**Proteome of human HepG2 wild-type and MIC26 knockout cells grown in normal and high glucose [1-250 of 500]**

HepG2 is a human hepatoblastoma cell line that is widely used as a model of liver cells. MIC26, also called apolipoprotein O, is a subunit of the MICOS complex in the inner mitochondrial membrane, which shapes the cristae. It has been linked to diabetes and to lipid metabolism. Wild-type cells and MIC26 knockout cells made by CRISPR double nickase editing were grown for three weeks in DMEM with either 1 g/l glucose (normoglycemia) or 4.5 g/l glucose (hyperglycemia) before whole-cell proteomic analysis.

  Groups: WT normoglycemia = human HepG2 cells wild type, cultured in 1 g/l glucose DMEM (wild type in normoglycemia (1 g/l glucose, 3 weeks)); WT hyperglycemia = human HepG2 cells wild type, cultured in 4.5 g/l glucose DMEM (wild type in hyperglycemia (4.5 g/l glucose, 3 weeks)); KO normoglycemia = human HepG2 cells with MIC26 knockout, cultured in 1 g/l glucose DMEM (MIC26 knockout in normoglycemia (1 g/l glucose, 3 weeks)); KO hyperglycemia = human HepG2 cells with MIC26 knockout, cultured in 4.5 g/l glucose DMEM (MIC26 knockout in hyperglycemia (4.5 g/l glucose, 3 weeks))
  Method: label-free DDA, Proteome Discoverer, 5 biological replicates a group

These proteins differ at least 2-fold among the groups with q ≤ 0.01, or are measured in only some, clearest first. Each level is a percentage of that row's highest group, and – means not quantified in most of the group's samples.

Gene name,Protein,WT normoglycemia,WT hyperglycemia,KO normoglycemia,KO hyperglycemia
MAP1LC3B,Microtubule-associated protein 1 light chain 3 beta,100,1,71,6
AZGP1,Zinc-alpha-2-glycoprotein,100,<1,4,1
SLC2A1,"Solute carrier family 2, facilitated glucose transporter member 1",100,29,33,4
CPD,Carboxypeptidase D,12,94,13,100
TMEM59,Transmembrane protein 59,100,3,29,6
DHRS2,"Dehydrogenase/reductase SDR family member 2, mitochondrial",54,100,12,11
SQSTM1,Sequestosome-1,100,9,68,10
CKB,Creatine kinase B-type,45,100,10,4
NUBPL,Iron-sulfur cluster transfer protein NUBPL,91,100,11,19
ITM2C,Integral membrane protein 2C,100,5,47,12
GPC3,Glypican-3,13,38,18,100
TGFBR3,Transforming growth factor beta receptor type 3,49,76,7,100
CST3,Cystatin-C,100,13,44,17
MAP1B,Microtubule-associated protein 1B,10,5,100,10
FTL,Ferritin light chain,100,12,40,12
COPG2,Coatomer subunit gamma-2,100,7,56,12
MANF,Mesencephalic astrocyte-derived neurotrophic factor,100,39,95,23
HSPB1,Heat shock protein beta-1,33,14,100,80
HPD,4-hydroxyphenylpyruvate dioxygenase,4,14,100,34
ADH4,All-trans-retinol dehydrogenase [NAD(+)] ADH4,25,19,100,53
CPNE3,Copine-3,3,89,100,67
IGFBP1,Insulin-like growth factor-binding protein 1,100,11,29,55
TAX1BP1,Tax1-binding protein 1,100,10,63,4
MBLAC2,Acyl-coenzyme A thioesterase MBLAC2,63,100,50,9
MRPL2,Large ribosomal subunit protein uL2m,100,21,42,19
TACO1,Translational activator of cytochrome c oxidase 1,3,100,35,14
SUN2,SUN domain-containing protein 2,6,36,29,100
MYEF2,Myelin expression factor 2,26,12,100,74
CDIP1,Cell death-inducing p53-target protein 1,100,5,12,6
ATG9A,Autophagy-related protein 9A,73,100,6,29
RELN,Reelin,55,14,100,36
TYMP,Thymidine phosphorylase,65,14,100,84
LYZ,Lysozyme C,100,39,28,15
APP,Amyloid-beta precursor protein,100,13,48,15
WARS1,"Tryptophan--tRNA ligase, cytoplasmic",94,21,100,27
PLIN2,Perilipin-2,49,70,16,100
FTH1,Ferritin heavy chain,91,18,100,17
DNAJC3,DnaJ homolog subfamily C member 3,100,28,56,26
TNFRSF10B,Tumor necrosis factor receptor superfamily member 10B,100,13,88,19
VPS29,Vacuolar protein sorting-associated protein 29,5,100,81,16
ARSA,Arylsulfatase A,8,24,22,100
OCLN,Occludin,100,12,30,13
ITGA6,Integrin alpha-6,14,100,18,64
AGR2,Anterior gradient protein 2 homolog,100,26,27,16
ARHGEF2,Rho guanine nucleotide exchange factor 2,34,8,66,100
FN1,Fibronectin,100,35,65,30
DYNLL1,"Dynein light chain 1, cytoplasmic",–,100,54,5
LGALS3BP,Galectin-3-binding protein,100,28,75,17
PLOD2,"Procollagen-lysine,2-oxoglutarate 5-dioxygenase 2",13,100,18,63
DDT,D-dopachrome decarboxylase,48,20,100,48
AKR1B10,Aldo-keto reductase family 1 member B10,65,28,100,30
EPDR1,Mammalian ependymin-related protein 1,49,100,21,50
MVP,Major vault protein,100,19,99,27
AJUBA,LIM domain-containing protein ajuba,100,54,20,10
CPE,Carboxypeptidase E,100,22,50,32
P4HA2,Prolyl 4-hydroxylase subunit alpha-2,19,79,53,100
LGALS2,Galectin-2,29,13,100,26
CTSC,Dipeptidyl peptidase 1,4,70,65,100
MCM4,DNA replication licensing factor MCM4,21,92,66,100
APLP2,Amyloid beta precursor like protein 2,43,13,100,18
CLDN6,Claudin-6,100,9,8,12
ANXA3,Annexin A3,100,11,84,51
PEX13,Peroxisomal membrane protein PEX13,14,30,46,100
STEAP3,Metalloreductase STEAP3,100,30,48,18
HSPA5,Endoplasmic reticulum chaperone BiP,100,33,59,31
MAGED2,Melanoma-associated antigen D2,–,11,100,82
DDX49,Probable ATP-dependent RNA helicase DDX49,–,100,39,7
GSN,Gelsolin,31,26,100,79
GPX2,Glutathione peroxidase 2,30,20,100,60
TFPI,Tissue factor pathway inhibitor,100,26,19,20
SNAP29,Synaptosomal-associated protein 29,18,12,100,57
COL18A1,Collagen alpha-1(XVIII) chain,17,81,30,100
CSRP1,Cysteine and glycine-rich protein 1,99,12,100,20
NUP42,Nucleoporin NUP42,100,51,7,50
RAB21,Ras-related protein Rab-21,9,61,100,47
HKDC1,Hexokinase HKDC1,9,7,22,100
GTPBP3,"5-taurinomethyluridine-[tRNA] synthase subunit GTPB3, mitochondrial",93,68,17,100
LGALS1,Galectin-1,7,56,100,7
CTSA,Lysosomal protective protein,6,100,54,54
BPIFB2,BPI fold-containing family B member 2,100,23,49,18
GSTA1,Glutathione S-transferase A1,62,26,100,58
SORBS2,Sorbin and SH3 domain-containing protein 2,81,100,26,54
CLIP1,CAP-Gly domain-containing linker protein 1,59,14,100,54
TPX2,Targeting protein for Xklp2,–,38,8,100
C4BPA,C4b-binding protein alpha chain,100,16,41,12
SERPINA5,Plasma serine protease inhibitor,100,26,55,21
EPHA2,Ephrin type-A receptor 2,38,43,100,13
TGFBR2,TGF-beta receptor type-2,100,70,77,18
SEC62,Translocation protein SEC62,100,19,10,–
LOX,Protein-lysine 6-oxidase,51,27,100,17
JAG1,Protein jagged-1,100,17,19,41
MTCH1,Mitochondrial carrier homolog 1,8,66,100,47
TOM1,Target of Myb1 membrane trafficking protein,77,31,100,66
ADH6,Alcohol dehydrogenase 6,40,22,100,49
CALR,Calreticulin,100,51,63,29
ITGB1,Integrin beta-1,39,56,31,100
MYH9,Myosin-9,37,41,89,100
CNP,"2',3'-cyclic-nucleotide 3'-phosphodiesterase",79,100,39,54
SMARCA4,SWI/SNF-related matrix-associated actin-dependent regulator of chromatin subfamily A member 4,14,86,100,94
VASP,Vasodilator-stimulated phosphoprotein,100,42,72,33
APEH,Acylamino-acid-releasing enzyme,100,38,66,33
COLGALT1,Procollagen galactosyltransferase 1,46,100,24,56
IRGQ,Immunity-related GTPase family Q protein,100,16,28,18
PRSS8,Prostasin,14,100,44,96
PAH,Phenylalanine-4-hydroxylase,57,29,100,29
TMPO,"Lamina-associated polypeptide 2, isoform alpha",41,78,61,100
TECR,Very-long-chain enoyl-CoA reductase,100,50,13,70
SDR39U1,Epimerase family protein SDR39U1,39,100,13,37
SERPINE2,Glia-derived nexin,19,–,100,–
PHB2,Prohibitin-2,100,99,33,42
NUP210,Nuclear pore membrane glycoprotein 210,41,100,34,92
PDLIM5,PDZ and LIM domain protein 5,100,20,58,40
GOT1,"Aspartate aminotransferase, cytoplasmic",100,50,88,44
SEPTIN11,Septin-11,13,79,100,45
RPL35,Large ribosomal subunit protein uL29,19,85,100,58
ORM1,Alpha-1-acid glycoprotein 1,100,13,50,15
TMBIM1,Protein lifeguard 3,98,56,100,24
SNX6,Sorting nexin-6,100,28,55,37
PRMT5,Protein arginine N-methyltransferase 5,100,67,65,36
RNASET2,Ribonuclease T2,79,100,16,75
SERBP1,SERPINE1 mRNA-binding protein 1,100,26,37,21
PLOD3,Multifunctional procollagen lysine hydroxylase and glycosyltransferase LH3,29,100,37,93
NDUFA7,NADH dehydrogenase [ubiquinone] 1 alpha subcomplex subunit 7,100,44,18,33
SCFD1,Sec1 family domain-containing protein 1,100,92,65,34
ASL,Argininosuccinate lyase,100,28,52,22
LARP4,La-related protein 4,100,21,67,66
FDFT1,Squalene synthase,20,100,73,80
PCK2,"Phosphoenolpyruvate carboxykinase [GTP], mitochondrial",76,100,42,53
GLRX,Glutaredoxin-1,100,40,69,21
ALDH1L1,Cytosolic 10-formyltetrahydrofolate dehydrogenase,48,20,100,22
MAD1L1,Mitotic spindle assembly checkpoint protein MAD1,19,49,38,100
SEC23B,Protein transport protein Sec23B,100,15,39,32
DNM2,Dynamin-2,100,46,56,30
CPVL,Probable serine carboxypeptidase CPVL,35,100,26,56
TPP1,Tripeptidyl-peptidase 1,38,100,29,74
GDF15,Growth/differentiation factor 15,100,19,21,27
SLC7A6,Y+L amino acid transporter 2,100,47,29,20
ABHD14B,Putative protein-lysine deacylase ABHD14B,50,32,100,60
ACACA,Acetyl-CoA carboxylase 1,19,63,100,53
ADSL,Adenylosuccinate lyase,52,36,100,68
MRPS6,Small ribosomal subunit protein bS6m,100,61,13,50
OSBP,Oxysterol-binding protein 1,16,41,100,22
SERPINB1,Leukocyte elastase inhibitor,50,23,100,37
GDI2,Rab GDP dissociation inhibitor beta,78,39,100,52
YBX3,Y-box-binding protein 3,100,42,22,23
ALCAM,CD166 antigen,100,44,18,60
BRD2,Bromodomain-containing protein 2,100,15,23,33
GATAD2B,Transcriptional repressor p66-beta,48,98,17,100
GCHFR,GTP cyclohydrolase 1 feedback regulatory protein,56,19,100,48
HAAO,"3-hydroxyanthranilate 3,4-dioxygenase",39,21,100,41
TAF9,Transcription initiation factor TFIID subunit 9,15,72,100,99
ALDH1L2,Mitochondrial 10-formyltetrahydrofolate dehydrogenase,23,53,100,55
DNAJC19,Mitochondrial import inner membrane translocase subunit TIM14,100,40,13,41
NT5E,5'-nucleotidase,29,100,19,40
SULT1C2,Sulfotransferase 1C2,100,17,29,27
SLC2A3,"Solute carrier family 2, facilitated glucose transporter member 3",16,31,100,23
GPT2,Alanine aminotransferase 2,47,86,32,100
FOXRED1,FAD-dependent oxidoreductase domain-containing protein 1,100,78,22,75
DPYS,Dihydropyrimidinase,27,41,100,87
SBDS,Ribosome maturation protein SBDS,68,24,100,25
RPL34,Large ribosomal subunit protein eL34,14,71,100,28
AACS,Acetoacetyl-CoA synthetase,–,20,100,57
PEBP1,Phosphatidylethanolamine-binding protein 1,36,28,100,45
SMARCC1,SWI/SNF complex subunit SMARCC1,27,81,47,100
TBC1D5,TBC1 domain family member 5,100,33,57,37
PDXP,Chronophin,73,28,100,87
ASGR2,Asialoglycoprotein receptor 2,100,44,16,38
TCEA1,Transcription elongation factor A protein 1,42,42,80,100
CNPY3,Protein canopy homolog 3,100,28,41,30
LGR4,Leucine-rich repeat-containing G-protein coupled receptor 4,100,–,15,–
TIMMDC1,"Complex I assembly factor TIMMDC1, mitochondrial",100,87,15,–
PDIA3,Protein disulfide-isomerase A3,100,41,44,36
UGT2A3,UDP-glucuronosyltransferase 2A3,32,58,41,100
LIPA,Lysosomal acid lipase/cholesteryl ester hydrolase,24,97,100,16
SLC1A5,Neutral amino acid transporter B(0),100,58,25,56
SEPHS2,"Selenide, water dikinase 2",100,16,52,58
HSP90B1,Endoplasmin,71,44,100,42
IRF2BP2,Interferon regulatory factor 2-binding protein 2,24,32,26,100
CCDC86,Coiled-coil domain-containing protein 86,100,28,18,48
MRI1,Methylthioribose-1-phosphate isomerase,18,100,19,32
GLS,"Glutaminase kidney isoform, mitochondrial",32,100,66,97
NDRG2,Protein NDRG2,100,46,33,20
WDR91,WD repeat-containing protein 91,80,20,100,53
CBX5,Chromobox protein homolog 5,21,79,80,100
DIABLO,Diablo IAP-binding mitochondrial protein,20,53,76,100
ALAD,Delta-aminolevulinic acid dehydratase,100,29,89,24
RRP8,Ribosomal RNA-processing protein 8,100,54,19,42
SCRN1,Secernin-1,100,17,27,24
ICAM1,Intercellular adhesion molecule 1,84,100,32,75
SLC38A2,Sodium-coupled neutral amino acid symporter 2,100,38,43,37
SORBS1,Sorbin and SH3 domain-containing protein 1,100,37,19,31
DHRS4,Dehydrogenase/reductase SDR family member 4,100,82,38,42
ENTPD5,Nucleoside diphosphate phosphatase ENTPD5,100,49,43,20
RBM47,RNA-binding protein 47,81,19,100,19
B4GAT1,"Beta-1,4-glucuronyltransferase 1",100,25,28,23
GAPDH,Glyceraldehyde-3-phosphate dehydrogenase,100,68,55,45
CASP8,Caspase-8,33,21,100,24
MCM3,DNA replication licensing factor MCM3,34,86,83,100
OAT,"Ornithine aminotransferase, mitochondrial",29,91,100,92
CNOT11,CCR4-NOT transcription complex subunit 11,20,87,100,19
FKBP10,Peptidyl-prolyl cis-trans isomerase FKBP10,40,74,37,100
FAH,Fumarylacetoacetase,66,36,100,32
ENSEMBL:ENSBTAP00000032840,"(Bos taurus) similar to apolipoprotein B, partial",100,22,86,48
GLUL,Glutamine synthetase,100,44,42,24
GNAS,Guanine nucleotide-binding protein G(s) subunit alpha isoforms XLas,32,100,72,90
SEZ6L2,Seizure 6-like protein 2,100,–,60,29
SQLE,Squalene monooxygenase,24,61,100,39
LZIC,Protein LZIC,21,26,30,100
HM13,Signal peptide peptidase,59,59,100,23
NEU1,Sialidase-1,44,100,45,100
ARAP1,"Arf-GAP with Rho-GAP domain, ANK repeat and PH domain-containing protein 1",21,23,100,59
AQR,RNA helicase aquarius,24,100,82,82
METAP2,Methionine aminopeptidase 2,48,29,100,32
SDF2L1,Stromal cell-derived factor 2-like protein 1,88,37,100,57
NOP9,Nucleolar protein 9,83,100,36,49
HEXA,Beta-hexosaminidase subunit alpha,28,100,70,98
SGSH,N-sulphoglucosamine sulphohydrolase,40,100,32,63
MACROH2A2,Core histone macro-H2A.2,33,55,55,100
GMPR2,GMP reductase 2,100,52,66,34
BCAS2,Pre-mRNA-splicing factor SPF27,47,76,23,100
CKAP4,Cytoskeleton-associated protein 4,41,53,100,99
AKR1B1,Aldo-keto reductase family 1 member B1,88,47,100,45
ST13,Hsc70-interacting protein,68,46,100,75
MSH2,DNA mismatch repair protein Msh2,24,67,60,100
RPS9,Small ribosomal subunit protein uS4,23,64,100,34
LRP1,Prolow-density lipoprotein receptor-related protein 1,74,39,100,40
ZC3H15,Zinc finger CCCH domain-containing protein 15,21,100,97,34
BID,BH3-interacting domain death agonist,24,27,100,82
LIMA1,LIM domain and actin-binding protein 1,100,32,29,34
AGXT,Alanine--glyoxylate aminotransferase,48,46,83,100
SPG21,Maspardin,73,23,100,53
SLC19A3,Thiamine transporter 2,29,21,57,100
CRIPT,Cysteine-rich PDZ-binding protein,100,21,54,58
OS9,Protein OS-9,–,86,28,100
KLC1,Kinesin light chain 1,24,85,93,100
RETREG3,Reticulophagy regulator 3,100,42,24,40
POLR2E,"DNA-directed RNA polymerases I, II, and III subunit RPABC1",61,78,33,100
TES,Testin,87,40,100,46
ARPC5,Actin-related protein 2/3 complex subunit 5,26,52,100,38
NQO1,NAD(P)H dehydrogenase [quinone] 1,100,85,96,46
ITGA1,Integrin alpha-1,–,25,–,100
ANXA11,Annexin A11,36,63,100,74
ARG2,"Arginase-2, mitochondrial",100,34,81,67
NDUFC2,NADH dehydrogenase [ubiquinone] 1 subunit C2,100,42,23,28
DDOST,Dolichyl-diphosphooligosaccharide--protein glycosyltransferase 48 kDa subunit,39,100,50,84
ACOX1,Peroxisomal acyl-coenzyme A oxidase 1,100,74,54,41
FKBP2,Peptidyl-prolyl cis-trans isomerase FKBP2,100,38,59,43
RBM28,RNA-binding protein 28,100,67,22,82
APOE,Apolipoprotein E,100,44,47,39
GGCX,Vitamin K-dependent gamma-carboxylase,30,100,44,78

The autophagy proteins MAP1LC3B, SQSTM1 and TAX1BP1 are much lower under high glucose in both genotypes. The same holds for the glucose transporter GLUT1 (SLC2A1), which is highest in wild-type cells at normal glucose. The five replicates per group are parallel dishes of a single cell line, so some differences between genotypes may reflect line-to-line variation rather than the loss of MIC26.